**Cryptococcus neoformans serotype A reference and clinical strains grown in YPD broth: whole-cell proteome across strains**

Three serotype A strains of the fungal pathogen Cryptococcus neoformans were grown for 18 hours at 30 °C in rich YPD broth and their whole-cell proteomes were compared. KN99α is a laboratory reference strain derived from the clinical isolate H99 and causes typical lethal disease in mice. UgCl223 and UgCl422 were isolated from Ugandan patients with HIV: in mouse lung infection, UgCl223 establishes a non-lethal latent infection and UgCl422 causes a hypervirulent lethal one. The comparison asks whether the strains differ intrinsically before they meet a host.

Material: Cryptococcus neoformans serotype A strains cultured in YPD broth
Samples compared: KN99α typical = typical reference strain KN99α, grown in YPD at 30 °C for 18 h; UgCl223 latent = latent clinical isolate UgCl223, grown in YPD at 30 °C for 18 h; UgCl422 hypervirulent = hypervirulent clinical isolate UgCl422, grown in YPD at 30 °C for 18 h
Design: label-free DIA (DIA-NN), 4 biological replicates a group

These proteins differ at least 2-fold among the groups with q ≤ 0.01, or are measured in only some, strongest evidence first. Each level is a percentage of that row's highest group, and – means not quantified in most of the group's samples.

{"symbol": "CNAG_06027", "protein": "Aryl-alcohol dehydrogenase", "KN99α typical": 2, "UgCl223 latent": 100, "UgCl422 hypervirulent": "–"}
{"symbol": "CNAG_00269", "protein": "Sorbitol dehydrogenase", "KN99α typical": 100, "UgCl223 latent": "–", "UgCl422 hypervirulent": 4}
{"symbol": "CNAG_06287", "protein": "Glutathione peroxidase", "KN99α typical": 100, "UgCl223 latent": 7, "UgCl422 hypervirulent": 70}
{"symbol": "CNAG_05256", "protein": "catalase", "KN99α typical": 7, "UgCl223 latent": 36, "UgCl422 hypervirulent": 100}
{"symbol": "CNAG_04025", "protein": "Transaldolase", "KN99α typical": 100, "UgCl223 latent": 10, "UgCl422 hypervirulent": 5}
{"symbol": "CNAG_02296", "protein": "Ribokinase", "KN99α typical": 98, "UgCl223 latent": 18, "UgCl422 hypervirulent": 100}
{"symbol": "CNAG_05258", "protein": "Glucose-methanol-choline oxidoreductase", "KN99α typical": 9, "UgCl223 latent": 44, "UgCl422 hypervirulent": 100}
{"symbol": "CNAG_03960", "protein": "Gly-Xaa carboxypeptidase", "KN99α typical": 100, "UgCl223 latent": 70, "UgCl422 hypervirulent": 12}
{"symbol": "CNAG_02984", "protein": "Sarcosine oxidase", "KN99α typical": 17, "UgCl223 latent": 100, "UgCl422 hypervirulent": 48}
{"symbol": "CNAG_06935", "protein": "Isochorismatase hydrolase", "KN99α typical": 100, "UgCl223 latent": 24, "UgCl422 hypervirulent": 12}
{"symbol": "AOX1", "protein": "Alternative oxidase, mitochondrial", "KN99α typical": 100, "UgCl223 latent": 13, "UgCl422 hypervirulent": 32}
{"symbol": "CNAG_00735", "protein": "aldehyde dehydrogenase (NAD(+))", "KN99α typical": 100, "UgCl223 latent": 24, "UgCl422 hypervirulent": 24}
{"symbol": "CNAG_06294", "protein": "2-oxoadipate dioxygenase/decarboxylase", "KN99α typical": 100, "UgCl223 latent": 20, "UgCl422 hypervirulent": 17}
{"symbol": "CNAG_01565", "protein": "Biotin-[acetyl-CoA-carboxylase] ligase", "KN99α typical": 100, "UgCl223 latent": 14, "UgCl422 hypervirulent": 53}
{"symbol": "CNAG_04575", "protein": "G2/mitotic-specific cyclin 1/2", "KN99α typical": 20, "UgCl223 latent": 100, "UgCl422 hypervirulent": 45}
{"symbol": "CNAG_00133", "protein": "Transcriptional coactivator p15 (PC4) C-terminal domain-containing protein", "KN99α typical": 19, "UgCl223 latent": 100, "UgCl422 hypervirulent": 32}
{"symbol": "CNAG_00639", "protein": "Oxo-4-hydroxy-4-carboxy-5-ureidoimidazoline decarboxylase domain-containing protein", "KN99α typical": 100, "UgCl223 latent": 25, "UgCl422 hypervirulent": 15}
{"symbol": "CNAG_07797", "protein": "Transcriptional regulator", "KN99α typical": 100, "UgCl223 latent": 36, "UgCl422 hypervirulent": 19}
{"symbol": "CNAG_01231", "protein": "Agmatinase", "KN99α typical": 100, "UgCl223 latent": 22, "UgCl422 hypervirulent": 35}
{"symbol": "CNAG_06924", "protein": "Beta-fructofuranosidase", "KN99α typical": "–", "UgCl223 latent": 100, "UgCl422 hypervirulent": 22}
{"symbol": "CNAG_03759", "protein": "Conidiation-specific protein 6", "KN99α typical": 67, "UgCl223 latent": 27, "UgCl422 hypervirulent": 100}
{"symbol": "CNAG_02043", "protein": "VOC domain-containing protein", "KN99α typical": 77, "UgCl223 latent": 100, "UgCl422 hypervirulent": 20}
{"symbol": "CNAG_01144", "protein": "Replication protein A subunit", "KN99α typical": 33, "UgCl223 latent": 100, "UgCl422 hypervirulent": 41}
{"symbol": "CNAG_00247", "protein": "Alpha-aminoadipic semialdehyde synthase", "KN99α typical": 100, "UgCl223 latent": 35, "UgCl422 hypervirulent": 29}
{"symbol": "CNAG_03413", "protein": "Alginate lyase", "KN99α typical": 21, "UgCl223 latent": 100, "UgCl422 hypervirulent": 29}
{"symbol": "CNAG_05215", "protein": "BSD domain-containing protein", "KN99α typical": 100, "UgCl223 latent": 31, "UgCl422 hypervirulent": 82}
{"symbol": "CNAG_01709", "protein": "Translation initiation factor 5", "KN99α typical": 89, "UgCl223 latent": 100, "UgCl422 hypervirulent": 31}
{"symbol": "CNAG_00966", "protein": "Aromatic-L-amino-acid decarboxylase", "KN99α typical": 32, "UgCl223 latent": 66, "UgCl422 hypervirulent": 100}
{"symbol": "CNAG_03416", "protein": "Uncharacterized protein", "KN99α typical": 26, "UgCl223 latent": 51, "UgCl422 hypervirulent": 100}
{"symbol": "CNAG_06800", "protein": "Uncharacterized protein", "KN99α typical": 31, "UgCl223 latent": 33, "UgCl422 hypervirulent": 100}
{"symbol": "CNAG_03167", "protein": "non-specific serine/threonine protein kinase", "KN99α typical": 37, "UgCl223 latent": 100, "UgCl422 hypervirulent": 26}
{"symbol": "CNAG_01078", "protein": "Aldehyde dehydrogenase (NAD )", "KN99α typical": 27, "UgCl223 latent": 100, "UgCl422 hypervirulent": 85}
{"symbol": "CNAG_03993", "protein": "RP/EB family microtubule-associated protein", "KN99α typical": 100, "UgCl223 latent": 74, "UgCl422 hypervirulent": 26}
{"symbol": "CNAG_03067", "protein": "hydroxymethylglutaryl-CoA lyase", "KN99α typical": 41, "UgCl223 latent": 100, "UgCl422 hypervirulent": 29}
{"symbol": "CNAG_00812", "protein": "Cohesin complex subunit SA-1/2", "KN99α typical": 43, "UgCl223 latent": 100, "UgCl422 hypervirulent": 34}
{"symbol": "CNAG_03511", "protein": "Transmembrane protein", "KN99α typical": 35, "UgCl223 latent": 65, "UgCl422 hypervirulent": 100}
{"symbol": "CNAG_02935", "protein": "Malonic semialdehyde reductase", "KN99α typical": 100, "UgCl223 latent": 53, "UgCl422 hypervirulent": 37}
{"symbol": "CNAG_00848", "protein": "DUF6987 domain-containing protein", "KN99α typical": 45, "UgCl223 latent": 42, "UgCl422 hypervirulent": 100}
{"symbol": "URE2", "protein": "Urease accessory protein 2", "KN99α typical": 45, "UgCl223 latent": 100, "UgCl422 hypervirulent": 37}
{"symbol": "CNAG_06917", "protein": "Thiol-specific antioxidant protein 3", "KN99α typical": 100, "UgCl223 latent": 57, "UgCl422 hypervirulent": 37}
{"symbol": "CNAG_06170", "protein": "S-formylglutathione hydrolase", "KN99α typical": 56, "UgCl223 latent": 100, "UgCl422 hypervirulent": 45}
{"symbol": "CNAG_04737", "protein": "Sulfatase-modifying factor enzyme domain-containing protein", "KN99α typical": 44, "UgCl223 latent": 76, "UgCl422 hypervirulent": 100}
{"symbol": "CNAG_01584", "protein": "Hydrolase", "KN99α typical": 43, "UgCl223 latent": 93, "UgCl422 hypervirulent": 100}
{"symbol": "CNAG_05299", "protein": "Oxidoreductase", "KN99α typical": 100, "UgCl223 latent": 46, "UgCl422 hypervirulent": "–"}
{"symbol": "CNAG_07862", "protein": "Fumarate reductase", "KN99α typical": 87, "UgCl223 latent": 100, "UgCl422 hypervirulent": 49}
{"symbol": "CNAG_01464", "protein": "nitric oxide dioxygenase", "KN99α typical": 71, "UgCl223 latent": 48, "UgCl422 hypervirulent": 100}

Most of the differing proteins are metabolic enzymes, and many peak sharply in KN99α, including sorbitol dehydrogenase, transaldolase, alternative oxidase and aldehyde dehydrogenase. Catalase and a glucose-methanol-choline oxidoreductase are instead highest in UgCl422. The Ugandan isolates and the reference strain come from different genetic backgrounds, so these differences may reflect lineage rather than virulence.